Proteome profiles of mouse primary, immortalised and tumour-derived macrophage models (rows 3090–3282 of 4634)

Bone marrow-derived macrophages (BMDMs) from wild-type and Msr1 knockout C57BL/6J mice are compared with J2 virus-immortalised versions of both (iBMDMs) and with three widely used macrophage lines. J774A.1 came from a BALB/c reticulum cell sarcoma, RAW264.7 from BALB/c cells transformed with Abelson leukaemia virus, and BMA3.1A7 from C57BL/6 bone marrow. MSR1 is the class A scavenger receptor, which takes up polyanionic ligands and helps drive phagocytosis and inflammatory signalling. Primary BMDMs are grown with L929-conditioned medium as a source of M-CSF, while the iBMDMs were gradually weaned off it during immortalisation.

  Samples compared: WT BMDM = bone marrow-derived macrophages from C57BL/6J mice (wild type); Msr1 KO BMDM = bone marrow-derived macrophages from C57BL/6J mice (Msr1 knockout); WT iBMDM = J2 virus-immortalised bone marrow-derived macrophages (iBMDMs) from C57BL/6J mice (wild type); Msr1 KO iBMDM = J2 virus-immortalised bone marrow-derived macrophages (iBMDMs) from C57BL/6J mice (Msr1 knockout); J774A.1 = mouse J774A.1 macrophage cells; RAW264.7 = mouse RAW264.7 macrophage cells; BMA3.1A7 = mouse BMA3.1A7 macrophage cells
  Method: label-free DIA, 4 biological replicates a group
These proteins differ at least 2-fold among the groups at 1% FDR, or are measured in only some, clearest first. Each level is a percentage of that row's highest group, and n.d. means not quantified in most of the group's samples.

Symbol	Accession	Protein name	WT BMDM	Msr1 KO BMDM	WT iBMDM	Msr1 KO iBMDM	J774A.1	RAW264.7	BMA3.1A7
Phf23	Q8BSN5	PHD finger protein 23	47	38	53	34	73	49	100
Mrtfa	Q8K4J6	Myocardin-related transcription factor A	33	42	67	100	39	78	29
Smarcc2	Q6PDG5	SWI/SNF complex subunit SMARCC2	100	99	45	45	80	61	45
Wars2	Q9CYK1	Tryptophan--tRNA ligase, mitochondrial	n.d.	n.d.	100	64	35	97	50
Tgs1	Q923W1	Trimethylguanosine synthase	46	78	46	48	24	43	100
Ndufb11	O09111	NADH dehydrogenase [ubiquinone] 1 beta subcomplex subunit 11, mitochondrial	60	56	100	80	77	69	40
Glul	P15105	Glutamine synthetase	n.d.	23	100	37	n.d.	27	30
Ranbp9	P69566	Ran-binding protein 9	81	87	80	97	100	65	26
Aars1	Q8BGQ7	Alanine--tRNA ligase, cytoplasmic	57	65	66	43	53	100	89
Anapc4	Q91W96	Anaphase-promoting complex subunit 4	41	28	65	100	36	52	49
Tfip11	Q9ERA6	Tuftelin-interacting protein 11	48	51	84	88	71	49	100
Rubcn	Q80U62	Run domain Beclin-1-interacting and cysteine-rich domain-containing protein	95	100	21	17	n.d.	26	n.d.
Thoc3	Q8VE80	THO complex subunit 3	41	51	75	88	100	62	77
Anapc1	P53995	Anaphase-promoting complex subunit 1	43	53	95	100	52	74	88
Kpnb1	P70168	Importin subunit beta-1	42	44	75	89	61	61	100
Etf1	Q8BWY3	Eukaryotic peptide chain release factor subunit 1	53	59	74	84	50	47	100
Emc3	Q99KI3	ER membrane protein complex subunit 3	39	42	51	75	100	49	39
Polrmt	Q8BKF1	DNA-directed RNA polymerase, mitochondrial	n.d.	n.d.	33	100	48	33	33
Itpa	Q9D892	Inosine triphosphate pyrophosphatase	42	39	100	47	43	63	49
Ckap2	Q3V1H1	Cytoskeleton-associated protein 2	n.d.	n.d.	18	50	100	n.d.	33
Dnajc10	Q9DC23	DnaJ homolog subfamily C member 10	49	61	67	44	100	75	35
Abcd3	P55096	ATP-binding cassette sub-family D member 3	100	94	84	76	50	55	38
Dhrs11	Q3U0B3	Dehydrogenase/reductase SDR family member 11	n.d.	n.d.	100	17	n.d.	n.d.	n.d.
Epc2	Q8C0I4	Enhancer of polycomb homolog 2	n.d.	n.d.	50	42	100	13	n.d.
Ddx46	Q569Z5	Probable ATP-dependent RNA helicase DDX46	46	48	81	100	55	87	88
Bckdk	O55028	Branched-chain alpha-ketoacid dehydrogenase kinase	38	39	43	83	100	69	43
Snx20	Q9D2Y5	Sorting nexin-20	86	66	33	40	86	23	100
Kpna1	Q60960	Importin subunit alpha-5	48	53	52	100	40	75	52
Rpl18	P35980	Large ribosomal subunit protein eL18	60	60	45	57	52	49	100
Wdr76	A6PWY4	WD repeat-containing protein 76	n.d.	n.d.	75	62	100	39	65
Ptgr3	Q8BGC4	Prostaglandin reductase-3	91	84	35	54	39	100	34
Exoc6b	A6H5Z3	Exocyst complex component 6B	88	100	65	52	96	76	24
Capza1	P47753	F-actin-capping protein subunit alpha-1	74	100	45	36	48	48	54
Ifih1	Q8R5F7	Interferon-induced helicase C domain-containing protein 1	81	60	n.d.	n.d.	44	100	19
Pgp	Q8CHP8	Glycerol-3-phosphate phosphatase	42	41	77	100	75	85	58
Pole3	Q9JKP7	DNA polymerase epsilon subunit 3	17	52	62	73	74	48	100
Dnajc7	Q9QYI3	DnaJ homolog subfamily C member 7	46	50	97	100	68	68	64
Cbx1	P83917	Chromobox protein homolog 1	44	34	90	72	100	72	58
Fh	P97807	Fumarate hydratase, mitochondrial	51	49	76	83	100	79	84
Plxdc1	Q91ZV7	Plexin domain-containing protein 1	64	38	n.d.	12	100	n.d.	n.d.
Cpeb4	Q7TN98	Cytoplasmic polyadenylation element-binding protein 4	81	83	100	75	26	41	n.d.
Cit	P49025	Citron Rho-interacting kinase	33	22	37	100	43	29	62
Tpcn2	Q8BWC0	Two pore channel protein 2	98	100	46	46	26	28	n.d.
Nudt16	Q6P3D0	U8 snoRNA-decapping enzyme	88	33	76	27	40	100	30
Brd4	Q9ESU6	Bromodomain-containing protein 4	43	47	49	46	100	57	74
Srpra	Q9DBG7	Signal recognition particle receptor subunit alpha	40	46	52	73	100	72	66
Ifi203	O35368	Interferon-activable protein 203	n.d.	n.d.	30	n.d.	97	100	29
Syne1	Q6ZWR6	Nesprin-1	91	100	34	71	70	31	39
Magoh	P61327	Protein mago nashi homolog	43	45	76	75	95	83	100
Arpc5l	Q9D898	Actin-related protein 2/3 complex subunit 5-like protein	100	98	65	38	78	64	95
Fam98a	Q3TJZ6	Protein FAM98A	35	30	57	100	47	42	73
Naa16	Q9DBB4	N-alpha-acetyltransferase 16, NatA auxiliary subunit	n.d.	n.d.	62	84	34	38	100
Ddx3y/Ddx3x	Q62095	ATP-dependent RNA helicase DDX3Y	50	55	81	100	62	75	61
Acot7	Q91V12	Cytosolic acyl coenzyme A thioester hydrolase	53	61	39	64	50	100	40
Exog	Q8C163	Nuclease EXOG, mitochondrial	55	38	75	100	70	56	36
Bckdhb	Q6P3A8	2-oxoisovalerate dehydrogenase subunit beta, mitochondrial	n.d.	n.d.	59	45	100	98	28
Otud6b	Q8K2H2	Deubiquitinase OTUD6B	44	45	97	96	33	100	83
Akt2	Q60823	RAC-beta serine/threonine-protein kinase	100	77	29	15	23	24	n.d.
Bud31	Q6PGH1	Protein BUD31 homolog	77	68	41	54	72	37	100
Tut4	B2RX14	Terminal uridylyltransferase 4	60	n.d.	98	99	27	85	100
Nsf	P46460	Vesicle-fusing ATPase	91	93	66	59	70	100	42
Lmnb2	P21619	Lamin-B2	99	95	99	100	99	91	45
Alkbh5	Q3TSG4	RNA demethylase ALKBH5	46	39	72	49	58	100	68
Dnajc1	Q61712	DnaJ homolog subfamily C member 1	89	100	38	74	63	50	35
Diaph2	O70566	Protein diaphanous homolog 2	100	100	46	48	30	51	63
Hrob	Q32P12	Homologous recombination OB-fold protein	n.d.	n.d.	100	80	39	18	53
Ppp4r1	Q8K2V1	Serine/threonine-protein phosphatase 4 regulatory subunit 1	57	62	48	41	74	66	100
Bard1	O70445	BRCA1-associated RING domain protein 1	n.d.	n.d.	36	38	100	20	44
Mphosph10	Q810V0	U3 small nucleolar ribonucleoprotein protein MPP10	n.d.	n.d.	78	100	74	54	52
Acbd3	Q8BMP6	Golgi resident protein GCP60	99	100	45	52	83	76	61
Tpi1	P17751	Triosephosphate isomerase	51	57	59	39	61	100	76
Map6	Q7TSJ2	Microtubule-associated protein 6	n.d.	n.d.	100	19	n.d.	n.d.	n.d.
Vps26c	O35075	Vacuolar protein sorting-associated protein 26C	30	40	86	97	38	100	n.d.
Mtch2	Q791V5	Mitochondrial carrier homolog 2	54	57	100	68	90	34	52
Nrf1	Q9WU00	Nuclear respiratory factor 1	51	51	41	45	100	72	65
Yrdc	Q3U5F4	Threonylcarbamoyl-AMP synthase	53	39	29	32	31	42	100
Pign	Q9R1S3	GPI ethanolamine phosphate transferase 1	n.d.	n.d.	24	52	100	62	n.d.
Dbt	P53395	Lipoamide acyltransferase component of branched-chain alpha-keto acid dehydrogenase complex, mitochondrial	45	40	100	70	45	76	71
Iscu	Q9D7P6	Iron-sulfur cluster assembly enzyme ISCU	29	42	100	70	51	69	31
Agfg1	Q8K2K6	Arf-GAP domain and FG repeat-containing protein 1	61	75	41	41	62	62	100
Pald1	P70261	Paladin	49	100	53	93	78	34	31
Mgst3	Q9CPU4	Glutathione S-transferase 3, mitochondrial	n.d.	n.d.	31	78	38	100	n.d.
Pura	P42669	Transcriptional activator protein Pur-alpha	42	38	66	68	59	100	49
Bloc1s4	Q8VED2	Biogenesis of lysosome-related organelles complex 1 subunit 4	91	100	69	54	28	70	34
Snx4	Q91YJ2	Sorting nexin-4	100	85	75	65	47	76	40
Gdap2	Q9DBL2	Ganglioside-induced differentiation-associated protein 2	100	89	70	50	50	53	33
Cdk4	P30285	Cyclin-dependent kinase 4	33	38	68	100	61	75	95
Pcm1	Q9R0L6	Pericentriolar material 1 protein	38	37	76	97	100	97	96
Pf4	Q9Z126	Platelet factor 4	43	33	n.d.	n.d.	100	n.d.	26
Fbxo30	Q8BJL1	F-box only protein 30	n.d.	100	99	94	n.d.	92	22
Wdr73	Q9CWR1	Integrator complex assembly factor WDR73	n.d.	n.d.	71	100	47	56	21
Prpsap1	Q9D0M1	Phosphoribosyl pyrophosphate synthase-associated protein 1	36	36	100	88	86	69	58
Inpp5b	Q8K337	Type II inositol 1,4,5-trisphosphate 5-phosphatase	50	n.d.	38	25	52	50	100
Gins1	Q9CZ15	DNA replication complex GINS protein PSF1	33	26	82	63	96	100	91
Ppp2r5c	Q60996	Serine/threonine-protein phosphatase 2A 56 kDa regulatory subunit gamma isoform	80	100	55	75	73	55	26
Zmpste24	Q80W54	CAAX prenyl protease 1 homolog	89	90	75	100	73	63	32
Mgmt	P26187	Methylated-DNA--protein-cysteine methyltransferase	48	100	20	60	48	75	n.d.
Vipas39	Q8BGQ1	Spermatogenesis-defective protein 39 homolog	100	100	90	81	37	61	58
Emc2	Q9CRD2	ER membrane protein complex subunit 2	59	68	57	77	100	53	44
B3galt6	Q91Z92	Beta-1,3-galactosyltransferase 6	100	84	36	47	25	46	n.d.
Cdan1	Q8CC12	Codanin-1	n.d.	n.d.	100	43	20	32	44
Taf12	Q8VE65	Transcription initiation factor TFIID subunit 12	32	42	65	85	100	62	57
Mad2l1	Q9Z1B5	Mitotic spindle assembly checkpoint protein MAD2A	26	26	49	66	100	41	53
Prr11	Q8BHE0	Proline-rich protein 11	n.d.	n.d.	n.d.	23	100	29	44
Ddx1	Q91VR5	ATP-dependent RNA helicase DDX1	49	53	84	100	68	83	74
Tm7sf3	Q9CRG1	Transmembrane 7 superfamily member 3	100	75	37	n.d.	n.d.	22	29
Ccdc85c	E9Q6B2	Coiled-coil domain-containing protein 85C	n.d.	n.d.	n.d.	n.d.	n.d.	19	100
Psmd10	Q9Z2X2	26S proteasome non-ATPase regulatory subunit 10	68	72	82	58	27	100	41
Cd40	P27512	Tumor necrosis factor receptor superfamily member 5	n.d.	n.d.	n.d.	n.d.	97	16	100
Rock2	P70336	Rho-associated protein kinase 2	100	100	57	63	43	72	57
Max	P28574	Protein max	58	59	100	89	39	61	93
Ehmt2	Q9Z148	Histone-lysine N-methyltransferase EHMT2	26	n.d.	51	52	100	39	48
Kif11	Q6P9P6	Kinesin-like protein KIF11	33	24	49	75	100	30	51
Acsl5	Q8JZR0	Long-chain-fatty-acid--CoA ligase 5	43	48	39	63	100	60	52
Wdhd1	P59328	WD repeat and HMG-box DNA-binding protein 1	56	31	74	100	89	77	67
Pym1	Q8CHP5	Partner of Y14 and mago	96	100	98	46	43	64	95
Atg13	Q91YI1	Autophagy-related protein 13	21	36	100	88	31	63	44
Gins2	Q9D600	DNA replication complex GINS protein PSF2	n.d.	n.d.	21	11	11	22	100
Srp19	Q9D7A6	Signal recognition particle 19 kDa protein	89	100	39	36	42	65	91
Mpg	Q04841	DNA-3-methyladenine glycosylase	n.d.	n.d.	100	53	n.d.	n.d.	15
Nt5c3b	Q3UFY7	7-methylguanosine phosphate-specific 5'-nucleotidase	51	37	100	87	66	48	79
Vps39	Q8R5L3	Vam6/Vps39-like protein	100	100	98	62	36	64	52
Ppp4r3a	Q6P2K6	Serine/threonine-protein phosphatase 4 regulatory subunit 3A	37	32	61	57	73	43	100
Emc6	Q9CQW0	ER membrane protein complex subunit 6	19	51	72	100	88	68	29
Eif2s2	Q99L45	Eukaryotic translation initiation factor 2 subunit 2	60	61	64	51	56	46	100
Tkfc	Q8VC30	Triokinase/FMN cyclase	96	82	54	40	35	100	65
Maz	P56671	Myc-associated zinc finger protein	42	43	37	30	63	51	100
Map2k3	O09110	Dual specificity mitogen-activated protein kinase kinase 3	40	59	27	100	49	95	31
Trappc6b	Q9D289	Trafficking protein particle complex subunit 6B	100	42	25	36	33	32	25
Ppp1r2	Q9DCL8	Protein phosphatase inhibitor 2	100	55	45	18	n.d.	42	54
Kpna6	O35345	Importin subunit alpha-7	40	44	94	100	63	93	61
Cdc20	Q9JJ66	Cell division cycle protein 20 homolog	n.d.	n.d.	60	100	66	27	99
Fam117b	Q3U3E2	Protein FAM117B	n.d.	n.d.	20	45	n.d.	60	100
Gopc	Q8BH60	Golgi-associated PDZ and coiled-coil motif-containing protein	88	100	41	60	51	72	41
Pik3r2	O08908	Phosphatidylinositol 3-kinase regulatory subunit beta	55	57	50	29	27	100	100
Cops7b	Q8BV13	COP9 signalosome complex subunit 7b	47	28	50	41	68	78	100
Trem2	Q99NH8	Triggering receptor expressed on myeloid cells 2	22	n.d.	22	100	67	32	n.d.
Hemk2	Q6SKR2	Methyltransferase HEMK2	73	89	100	67	n.d.	82	30
Ankrd46	Q8BTZ5	Ankyrin repeat domain-containing protein 46	22	33	69	76	100	51	n.d.
Ctps2	P70303	CTP synthase 2	100	86	100	83	29	53	60
Rbm47	Q91WT8	RNA-binding protein 47	80	100	63	84	85	78	41
Ccnh	Q61458	Cyclin-H	n.d.	n.d.	71	64	23	43	100
Slc30a7	Q9JKN1	Zinc transporter 7	57	31	90	71	96	100	36
Alad	P10518	Delta-aminolevulinic acid dehydratase	41	49	35	53	77	100	32
Mrps17	Q9CQE3	Small ribosomal subunit protein uS17m	51	40	73	100	79	39	95
Pcgf2/Bmi1	P23798	Polycomb group RING finger protein 2	n.d.	n.d.	21	79	55	100	88
Bad	Q61337	Bcl2-associated agonist of cell death	81	96	67	25	100	62	92
Ptcd2	Q8R3K3	Pentatricopeptide repeat-containing protein 2, mitochondrial	n.d.	n.d.	66	100	29	49	30
Hdac6	Q9Z2V5	Protein deacetylase HDAC6	73	77	99	40	36	100	39
Hspbp1	Q99P31	Hsp70-binding protein 1	33	49	38	49	50	44	100
Ppif	Q99KR7	Peptidyl-prolyl cis-trans isomerase F, mitochondrial	28	n.d.	100	88	28	38	63
Ap1b1/Ap2b1	O35643	AP-1 complex subunit beta-1	100	87	48	45	78	44	36
Coa8	Q9CQW7	Cytochrome c oxidase assembly factor 8	n.d.	n.d.	56	100	41	26	18
Tmem41a	Q9D8U2	Transmembrane protein 41A	n.d.	n.d.	89	100	37	30	33
Eif4a1	P60843	Eukaryotic initiation factor 4A-I	41	50	97	100	97	75	95
Celf2	Q9Z0H4	CUGBP Elav-like family member 2	87	84	42	59	100	77	60
Cnpy2	Q9QXT0	Protein canopy homolog 2	98	100	94	62	49	68	57
Ptprc	P06800	Receptor-type tyrosine-protein phosphatase C	94	85	43	100	96	61	48
Mrps16	Q9CPX7	Small ribosomal subunit protein bS16m	45	43	82	100	81	81	79
Aup1	P70295	Lipid droplet-regulating VLDL assembly factor AUP1	78	80	46	56	100	62	61
Ralgapb	Q8BQZ4	Ral GTPase-activating protein subunit beta	90	100	58	33	55	41	66
Mrpl2	Q9D773	Large ribosomal subunit protein uL2m	50	57	99	100	94	81	42
Dym	Q8CHY3	Dymeclin	95	100	22	n.d.	n.d.	22	52
Rad18	Q9QXK2	E3 ubiquitin-protein ligase RAD18	n.d.	n.d.	44	66	100	38	30
Agk	Q9ESW4	Acylglycerol kinase, mitochondrial	39	38	40	63	100	38	39
Ap3s2	Q8BSZ2	AP-3 complex subunit sigma-2	31	n.d.	n.d.	n.d.	42	100	22
Galnt6	Q8C7U7	Polypeptide N-acetylgalactosaminyltransferase 6	57	43	29	100	48	21	29
Mob1b/Mob1a	Q8BPB0	MOB kinase activator 1B	100	98	52	46	85	67	90
Snx29	Q9D3S3	Sorting nexin-29	100	80	24	27	n.d.	28	n.d.
Serinc1	Q9QZI8	Serine incorporator 1	88	100	49	66	50	39	32
Arhgap30	Q640N3	Rho GTPase-activating protein 30	98	100	58	44	66	71	79
Mcts1	Q9DB27	Malignant T-cell-amplified sequence 1	57	60	72	73	41	88	100
Grpel2	O88396	GrpE protein homolog 2, mitochondrial	n.d.	n.d.	63	100	26	32	57
Taf9	Q8VI33	Transcription initiation factor TFIID subunit 9	31	33	71	72	71	53	100
Irgq	Q8VIM9	Immunity-related GTPase family Q protein	82	97	86	34	41	100	56
Psmg4	P0C7N9	Proteasome assembly chaperone 4	78	70	100	64	25	54	88
Rmdn3	Q3UJU9	Regulator of microtubule dynamics protein 3	33	45	100	96	92	83	56
Magt1	Q9CQY5	Dolichyl-diphosphooligosaccharide--protein glycosyltransferase subunit MAGT1	88	100	55	68	56	56	49
Gpx4	O70325	Phospholipid hydroperoxide glutathione peroxidase GPX4	74	80	34	60	100	70	29
Lpxn	Q99N69	Leupaxin	90	100	60	40	67	81	45
Hnrnpul2	Q00PI9	Heterogeneous nuclear ribonucleoprotein U-like protein 2	87	76	63	63	100	87	46
Birc6	O88738	Dual E2 ubiquitin-conjugating enzyme/E3 ubiquitin-protein ligase BIRC6	41	44	64	78	59	65	100
Nlrp1a	Q2LKU9	NACHT, LRR and PYD domains-containing protein 1a	n.d.	n.d.	29	n.d.	n.d.	n.d.	100
Wapl	Q65Z40	Wings apart-like protein homolog	36	36	72	59	54	74	100
Otud4	B2RRE7	OTU domain-containing protein 4	36	38	74	100	79	86	99
Eml2	Q7TNG5	Echinoderm microtubule-associated protein-like 2	48	63	48	24	45	100	31
Hmces	Q8R1M0	Abasic site processing protein HMCES	n.d.	n.d.	n.d.	n.d.	21	100	22
Sbno2	Q7TNB8	Protein strawberry notch homolog 2	n.d.	n.d.	n.d.	19	85	69	100
Ncoa3	O09000	Nuclear receptor coactivator 3	45	38	40	30	59	41	100
Ap1m1	P35585	AP-1 complex subunit mu-1	87	100	50	42	53	61	62
Cers2	Q924Z4	Ceramide synthase 2	81	96	58	49	100	91	61
Brcc3	P46737	Lys-63-specific deubiquitinase BRCC36	96	100	64	49	41	64	73
Rtf2	Q99K95	Replication termination factor 2	33	30	64	57	74	56	100